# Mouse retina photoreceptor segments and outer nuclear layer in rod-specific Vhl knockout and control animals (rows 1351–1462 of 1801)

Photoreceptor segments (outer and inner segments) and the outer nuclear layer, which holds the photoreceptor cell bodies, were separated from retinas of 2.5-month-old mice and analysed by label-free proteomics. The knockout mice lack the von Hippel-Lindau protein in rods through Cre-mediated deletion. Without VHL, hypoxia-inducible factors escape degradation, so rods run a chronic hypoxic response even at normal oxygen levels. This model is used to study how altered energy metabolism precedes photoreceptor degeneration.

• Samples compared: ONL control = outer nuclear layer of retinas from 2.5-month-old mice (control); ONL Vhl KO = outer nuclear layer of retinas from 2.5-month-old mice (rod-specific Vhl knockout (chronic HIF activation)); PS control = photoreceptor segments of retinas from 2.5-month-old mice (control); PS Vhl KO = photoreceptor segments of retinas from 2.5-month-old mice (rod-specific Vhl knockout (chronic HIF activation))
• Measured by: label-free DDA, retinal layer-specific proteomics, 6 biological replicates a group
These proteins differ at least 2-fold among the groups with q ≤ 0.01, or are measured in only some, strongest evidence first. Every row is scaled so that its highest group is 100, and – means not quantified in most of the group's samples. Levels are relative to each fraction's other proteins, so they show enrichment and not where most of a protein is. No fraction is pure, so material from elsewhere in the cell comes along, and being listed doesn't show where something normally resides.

• Rnpep Aminopeptidase B [Q8VCT3] | ONL control = 76, ONL Vhl KO = 100, PS control = 31, PS Vhl KO = 46
• Myh14 Myosin-14 [Q6URW6] | ONL control = 97, ONL Vhl KO = 100, PS control = 53, PS Vhl KO = 49
• Plrg1 Pleiotropic regulator 1 [Q922V4] | ONL control = 100, ONL Vhl KO = 92, PS control = 49, PS Vhl KO = 47
• Cox7a2l Cytochrome c oxidase subunit 7A2-like, mitochondrial [Q61387] | ONL control = 33, ONL Vhl KO = 39, PS control = 100, PS Vhl KO = 83
• Rrp9 U3 small nucleolar RNA-interacting protein 2 [Q91WM3] | ONL control = 38, ONL Vhl KO = 38, PS control = 87, PS Vhl KO = 100
• Sacm1l Phosphatidylinositol-3-phosphatase SAC1 [Q9EP69] | ONL control = 100, ONL Vhl KO = 81, PS control = 46, PS Vhl KO = 41
• Tmem231 Transmembrane protein 231 [Q3U284] | ONL control = 30, ONL Vhl KO = 38, PS control = 97, PS Vhl KO = 100
• Rps15a Small ribosomal subunit protein uS8 [P62245] | ONL control = 49, ONL Vhl KO = 50, PS control = 100, PS Vhl KO = 96
• Eif3h Eukaryotic translation initiation factor 3 subunit H [Q91WK2] | ONL control = 43, ONL Vhl KO = 52, PS control = 100, PS Vhl KO = 97
• Rps14 Small ribosomal subunit protein uS11 [P62264] | ONL control = 47, ONL Vhl KO = 48, PS control = 96, PS Vhl KO = 100
• Sephs1 Selenide, water dikinase 1 [Q8BH69] | ONL control = 100, ONL Vhl KO = 93, PS control = 61, PS Vhl KO = 30
• RtcA RNA 3'-terminal phosphate cyclase [Q9D7H3] | ONL control = 100, ONL Vhl KO = 94, PS control = 52, PS Vhl KO = 45
• Sirt3 NAD-dependent protein deacetylase sirtuin-3 [Q8R104] | ONL control = 21, ONL Vhl KO = –, PS control = 100, PS Vhl KO = 61
• Plpp2 Phospholipid phosphatase 2 [Q9DAX2] | ONL control = 93, ONL Vhl KO = 100, PS control = 21, PS Vhl KO = 24
• Nipsnap1 Protein NipSnap homolog 1 [O55125] | ONL control = 22, ONL Vhl KO = 29, PS control = 100, PS Vhl KO = 97
• Anxa2 Annexin A2 [P07356] | ONL control = 18, ONL Vhl KO = 18, PS control = 53, PS Vhl KO = 100
• Gnpda1 Glucosamine-6-phosphate deaminase 1 [O88958] | ONL control = 100, ONL Vhl KO = 94, PS control = 41, PS Vhl KO = 32
• Prkra Interferon-inducible double-stranded RNA-dependent protein kinase activator A [Q9WTX2] | ONL control = 82, ONL Vhl KO = 100, PS control = 43, PS Vhl KO = 44
• Jmy Junction-mediating and -regulatory protein [Q9QXM1] | ONL control = 62, ONL Vhl KO = 100, PS control = 31, PS Vhl KO = 41
• Ppip5k1 Inositol hexakisphosphate and diphosphoinositol-pentakisphosphate kinase 1 [A2ARP1] | ONL control = 23, ONL Vhl KO = 28, PS control = 63, PS Vhl KO = 100
• Ppt1 Palmitoyl-protein thioesterase 1 [O88531] | ONL control = 100, ONL Vhl KO = 96, PS control = 45, PS Vhl KO = 45
• Ark2n Protein ARK2N [Q8BH50] | ONL control = 99, ONL Vhl KO = 100, PS control = 37, PS Vhl KO = 44
• Higd1a HIG1 domain family member 1A, mitochondrial [Q9JLR9] | ONL control = 36, ONL Vhl KO = 33, PS control = 73, PS Vhl KO = 100
• Eif4g1 Eukaryotic translation initiation factor 4 gamma 1 [Q6NZJ6] | ONL control = 46, ONL Vhl KO = 50, PS control = 99, PS Vhl KO = 100
• Prepl Prolyl endopeptidase-like [Q8C167] | ONL control = 90, ONL Vhl KO = 100, PS control = 44, PS Vhl KO = 35
• Prnp Major prion protein [P04925] | ONL control = 32, ONL Vhl KO = 32, PS control = 64, PS Vhl KO = 100
• Csnk2b Casein kinase II subunit beta [P67871] | ONL control = 93, ONL Vhl KO = 100, PS control = 55, PS Vhl KO = 49
• Tollip Toll-interacting protein [Q9QZ06] | ONL control = 28, ONL Vhl KO = 37, PS control = 95, PS Vhl KO = 100
• Ncln BOS complex subunit NCLN [Q8VCM8] | ONL control = 54, ONL Vhl KO = 46, PS control = 87, PS Vhl KO = 100
• Usp19 Ubiquitin carboxyl-terminal hydrolase 19 [Q3UJD6] | ONL control = 100, ONL Vhl KO = 99, PS control = 32, PS Vhl KO = 50
• Mat2a S-adenosylmethionine synthase isoform type-2 [Q3THS6] | ONL control = 94, ONL Vhl KO = 100, PS control = 46, PS Vhl KO = 55
• Fxr2 RNA-binding protein FXR2 [Q9WVR4] | ONL control = 52, ONL Vhl KO = 35, PS control = 95, PS Vhl KO = 100
• Snx1 Sorting nexin-1 [Q9WV80] | ONL control = 86, ONL Vhl KO = 100, PS control = 32, PS Vhl KO = 49
• Ndufab1 Acyl carrier protein, mitochondrial [Q9CR21] | ONL control = 16, ONL Vhl KO = 23, PS control = 100, PS Vhl KO = 67
• Trappc2l Trafficking protein particle complex subunit 2-like protein [Q9JME7] | ONL control = 32, ONL Vhl KO = 47, PS control = 97, PS Vhl KO = 100
• Eif1a Eukaryotic translation initiation factor 1A [Q60872] | ONL control = 52, ONL Vhl KO = 100, PS control = 20, PS Vhl KO = 34
• Gstm5 Glutathione S-transferase Mu 5 [P48774] | ONL control = 58, ONL Vhl KO = 100, PS control = 30, PS Vhl KO = 25
• Oxr1 Oxidation resistance protein 1 [Q4KMM3] | ONL control = 100, ONL Vhl KO = 75, PS control = 40, PS Vhl KO = 27
• Cplx3 Complexin-3 [Q8R1B5] | ONL control = 73, ONL Vhl KO = 100, PS control = 24, PS Vhl KO = 32
• Rps20 Small ribosomal subunit protein uS10 [P60867] | ONL control = 46, ONL Vhl KO = 55, PS control = 95, PS Vhl KO = 100
• Eif3k Eukaryotic translation initiation factor 3 subunit K [Q9DBZ5] | ONL control = 32, ONL Vhl KO = 38, PS control = 96, PS Vhl KO = 100
• Pdcd6ip Programmed cell death 6-interacting protein [Q9WU78] | ONL control = 12, ONL Vhl KO = 68, PS control = 91, PS Vhl KO = 100
• Exosc4 Exosome complex component RRP41 [Q921I9] | ONL control = 100, ONL Vhl KO = 68, PS control = 29, PS Vhl KO = –
• Actr1a Alpha-centractin [P61164] | ONL control = 54, ONL Vhl KO = 49, PS control = 100, PS Vhl KO = 98
• Lap3 Cytosol aminopeptidase [Q9CPY7] | ONL control = 53, ONL Vhl KO = 47, PS control = 100, PS Vhl KO = 100
• Jam3 Junctional adhesion molecule C [Q9D8B7] | ONL control = 100, ONL Vhl KO = 74, PS control = 38, PS Vhl KO = 37
• Tnfaip3 Tumor necrosis factor alpha-induced protein 3 [Q60769] | ONL control = 47, ONL Vhl KO = 43, PS control = 100, PS Vhl KO = 97
• Morc2a ATPase MORC2A [Q69ZX6] | ONL control = 36, ONL Vhl KO = 39, PS control = 38, PS Vhl KO = 100
• D8Ertd738e Leydig cell tumor 10 kDa protein homolog [Q8R1F0] | ONL control = 32, ONL Vhl KO = 100, PS control = –, PS Vhl KO = –
• Msi2 RNA-binding protein Musashi homolog 2 [Q920Q6] | ONL control = 45, ONL Vhl KO = 42, PS control = 89, PS Vhl KO = 100
• Eif4g2 Eukaryotic translation initiation factor 4 gamma 2 [Q62448] | ONL control = 44, ONL Vhl KO = 46, PS control = 100, PS Vhl KO = 85
• Lsm2 U6 snRNA-associated Sm-like protein LSm2 [O35900] | ONL control = 87, ONL Vhl KO = 100, PS control = 42, PS Vhl KO = 28
• Rras Ras-related protein R-Ras [P10833] | ONL control = 100, ONL Vhl KO = 45, PS control = 19, PS Vhl KO = 20
• Rack1 Small ribosomal subunit protein RACK1 [P68040] | ONL control = 46, ONL Vhl KO = 46, PS control = 87, PS Vhl KO = 100
• Gphn Gephyrin [Q8BUV3] | ONL control = 56, ONL Vhl KO = 44, PS control = 98, PS Vhl KO = 100
• Smarca2 SWI/SNF-related matrix-associated actin-dependent regulator of chromatin subfamily A member 2 [Q6DIC0] | ONL control = 100, ONL Vhl KO = 99, PS control = 45, PS Vhl KO = 44
• Clcc1 Chloride channel CLIC-like protein 1 [Q99LI2] | ONL control = 67, ONL Vhl KO = 36, PS control = 97, PS Vhl KO = 100
• Mrpl37 Large ribosomal subunit protein mL37 [Q921S7] | ONL control = 24, ONL Vhl KO = 43, PS control = 100, PS Vhl KO = 91
• Arr3 Arrestin-C [Q9EQP6] | ONL control = 43, ONL Vhl KO = 41, PS control = 100, PS Vhl KO = 96
• Acox1 Peroxisomal acyl-coenzyme A oxidase 1 [Q9R0H0] | ONL control = 33, ONL Vhl KO = 38, PS control = 100, PS Vhl KO = 91
• Trim25 E3 ubiquitin/ISG15 ligase TRIM25 [Q61510] | ONL control = 44, ONL Vhl KO = 33, PS control = 84, PS Vhl KO = 100
• Nle1 Notchless protein homolog 1 [Q8VEJ4] | ONL control = 100, ONL Vhl KO = 51, PS control = 33, PS Vhl KO = 10
• Cntn1 Contactin-1 [P12960] | ONL control = 37, ONL Vhl KO = 34, PS control = 85, PS Vhl KO = 100
• Rpl10 Large ribosomal subunit protein uL16 [Q6ZWV3] | ONL control = 54, ONL Vhl KO = 47, PS control = 100, PS Vhl KO = 89
• Atp2b2 Plasma membrane calcium-transporting ATPase 2 [Q9R0K7] | ONL control = 100, ONL Vhl KO = 30, PS control = 80, PS Vhl KO = 89
• Ano2 Anoctamin-2 [Q8CFW1] | ONL control = 84, ONL Vhl KO = 100, PS control = 29, PS Vhl KO = 34
• Nsun2 RNA cytosine C(5)-methyltransferase NSUN2 [Q1HFZ0] | ONL control = 67, ONL Vhl KO = 100, PS control = 31, PS Vhl KO = 38
• Plcd3 1-phosphatidylinositol 4,5-bisphosphate phosphodiesterase delta-3 [Q8K2J0] | ONL control = 100, ONL Vhl KO = 70, PS control = 60, PS Vhl KO = 40
• Naxe NAD(P)H-hydrate epimerase [Q8K4Z3] | ONL control = 39, ONL Vhl KO = 45, PS control = 100, PS Vhl KO = 92
• Plcxd2 PI-PLC X domain-containing protein 2 [B2RXA1] | ONL control = –, ONL Vhl KO = 23, PS control = 100, PS Vhl KO = 35
• Prxl2b Prostamide/prostaglandin F synthase [Q9DB60] | ONL control = 33, ONL Vhl KO = 47, PS control = 94, PS Vhl KO = 100
• Lsm14a Protein LSM14 homolog A [Q8K2F8] | ONL control = 42, ONL Vhl KO = 46, PS control = 99, PS Vhl KO = 100
• Naa15 N-alpha-acetyltransferase 15, NatA auxiliary subunit [Q80UM3] | ONL control = 48, ONL Vhl KO = 52, PS control = 100, PS Vhl KO = 99
• Mogs Mannosyl-oligosaccharide glucosidase [Q80UM7] | ONL control = 57, ONL Vhl KO = 43, PS control = 100, PS Vhl KO = 89
• Rpl22 Large ribosomal subunit protein eL22 [P67984] | ONL control = 45, ONL Vhl KO = 64, PS control = 85, PS Vhl KO = 100
• Atp5if1 ATPase inhibitor, mitochondrial [O35143] | ONL control = 39, ONL Vhl KO = 35, PS control = 68, PS Vhl KO = 100
• Gnl2 Nucleolar GTP-binding protein 2 [Q99LH1] | ONL control = 100, ONL Vhl KO = 91, PS control = 44, PS Vhl KO = 45
• Pcif1 mRNA (2'-O-methyladenosine-N(6)-)-methyltransferase [P59114] | ONL control = 100, ONL Vhl KO = 96, PS control = 40, PS Vhl KO = 36
• Rhpn1 Rhophilin-1 [Q61085] | ONL control = 37, ONL Vhl KO = –, PS control = 97, PS Vhl KO = 100
• Pdcd5 Programmed cell death protein 5 [P56812] | ONL control = 18, ONL Vhl KO = 100, PS control = 16, PS Vhl KO = 13
• Rab31 Ras-related protein Rab-31 [Q921E2] | ONL control = 100, ONL Vhl KO = 76, PS control = 36, PS Vhl KO = 26
• Dtd1 D-aminoacyl-tRNA deacylase 1 [Q9DD18] | ONL control = 91, ONL Vhl KO = 100, PS control = 44, PS Vhl KO = 47
• Actr1b Beta-centractin [Q8R5C5] | ONL control = 47, ONL Vhl KO = 51, PS control = 100, PS Vhl KO = 100
• Dynlt1 Dynein light chain Tctex-type 1 [P51807] | ONL control = 42, ONL Vhl KO = 48, PS control = 82, PS Vhl KO = 100
• Trip10 Cdc42-interacting protein 4 [Q8CJ53] | ONL control = 38, ONL Vhl KO = 36, PS control = 80, PS Vhl KO = 100
• Acyp2 Acylphosphatase-2 [P56375] | ONL control = 85, ONL Vhl KO = 100, PS control = 41, PS Vhl KO = 48
• Ggt7 Glutathione hydrolase 7 [Q99JP7] | ONL control = 86, ONL Vhl KO = 100, PS control = 40, PS Vhl KO = 47
• Lsm7 U6 snRNA-associated Sm-like protein LSm7 [Q9CQQ8] | ONL control = 91, ONL Vhl KO = 100, PS control = 41, PS Vhl KO = 47
• Mtmr1 Phosphatidylinositol-3-phosphate phosphatase MTMR1 [Q9Z2C4] | ONL control = 62, ONL Vhl KO = 24, PS control = 100, PS Vhl KO = 75
• Crygs Gamma-crystallin S [O35486] | ONL control = 10, ONL Vhl KO = 18, PS control = 100, PS Vhl KO = 71
• Gbe1 1,4-alpha-glucan-branching enzyme [Q9D6Y9] | ONL control = 91, ONL Vhl KO = 100, PS control = 43, PS Vhl KO = 52
• Sec16a Protein transport protein Sec16A [E9QAT4] | ONL control = 31, ONL Vhl KO = 31, PS control = 100, PS Vhl KO = 83
• Ubp1 Upstream-binding protein 1 [Q811S7] | ONL control = 39, ONL Vhl KO = –, PS control = 100, PS Vhl KO = 65
• Ppil3 Peptidyl-prolyl cis-trans isomerase-like 3 [Q9D6L8] | ONL control = 82, ONL Vhl KO = 100, PS control = 31, PS Vhl KO = –
• Mtfp1 Mitochondrial fission process protein 1 [Q9CRB8] | ONL control = –, ONL Vhl KO = –, PS control = 100, PS Vhl KO = 44
• Fkbp3 Peptidyl-prolyl cis-trans isomerase FKBP3 [Q62446] | ONL control = 56, ONL Vhl KO = 47, PS control = 92, PS Vhl KO = 100
• Cask Peripheral plasma membrane protein CASK [O70589] | ONL control = 20, ONL Vhl KO = 100, PS control = –, PS Vhl KO = 18
• Rps5 Small ribosomal subunit protein uS7 [P97461] | ONL control = 32, ONL Vhl KO = 56, PS control = 100, PS Vhl KO = 87
• Crlf3 Cytokine receptor-like factor 3 [Q9Z2L7] | ONL control = 49, ONL Vhl KO = 58, PS control = 99, PS Vhl KO = 100
• Champ1 Chromosome alignment-maintaining phosphoprotein 1 [Q8K327] | ONL control = 100, ONL Vhl KO = 88, PS control = 52, PS Vhl KO = 43
• Sp3 Transcription factor Sp3 [O70494] | ONL control = 100, ONL Vhl KO = 19, PS control = –, PS Vhl KO = –
• Pfn2 Profilin-2 [Q9JJV2] | ONL control = 100, ONL Vhl KO = 98, PS control = 47, PS Vhl KO = 57
• Blvra Biliverdin reductase A [Q9CY64] | ONL control = 45, ONL Vhl KO = 60, PS control = 82, PS Vhl KO = 100
• Q91V76 Ester hydrolase C11orf54 homolog | ONL control = 100, ONL Vhl KO = 99, PS control = 41, PS Vhl KO = 27
• Bpnt2 Golgi-resident adenosine 3',5'-bisphosphate 3'-phosphatase [Q80V26] | ONL control = 100, ONL Vhl KO = 81, PS control = 24, PS Vhl KO = 51
• Osbpl8 Oxysterol-binding protein-related protein 8 [B9EJ86] | ONL control = 100, ONL Vhl KO = 52, PS control = 75, PS Vhl KO = 28
• Sv2a Synaptic vesicle glycoprotein 2A [Q9JIS5] | ONL control = 73, ONL Vhl KO = 100, PS control = 12, PS Vhl KO = –
• Borcs6 BLOC-1-related complex subunit 6 [Q9D6W8] | ONL control = 87, ONL Vhl KO = 100, PS control = 42, PS Vhl KO = 27
• Rmdn3 Regulator of microtubule dynamics protein 3 [Q3UJU9] | ONL control = 40, ONL Vhl KO = 46, PS control = 100, PS Vhl KO = 89
• Csde1 Cold shock domain-containing protein E1 [Q91W50] | ONL control = 45, ONL Vhl KO = 50, PS control = 93, PS Vhl KO = 100
• Tfam Transcription factor A, mitochondrial [P40630] | ONL control = 100, ONL Vhl KO = 11, PS control = 41, PS Vhl KO = 49
• Xrcc1 DNA repair protein XRCC1 [Q60596] | ONL control = 90, ONL Vhl KO = 100, PS control = 33, PS Vhl KO = –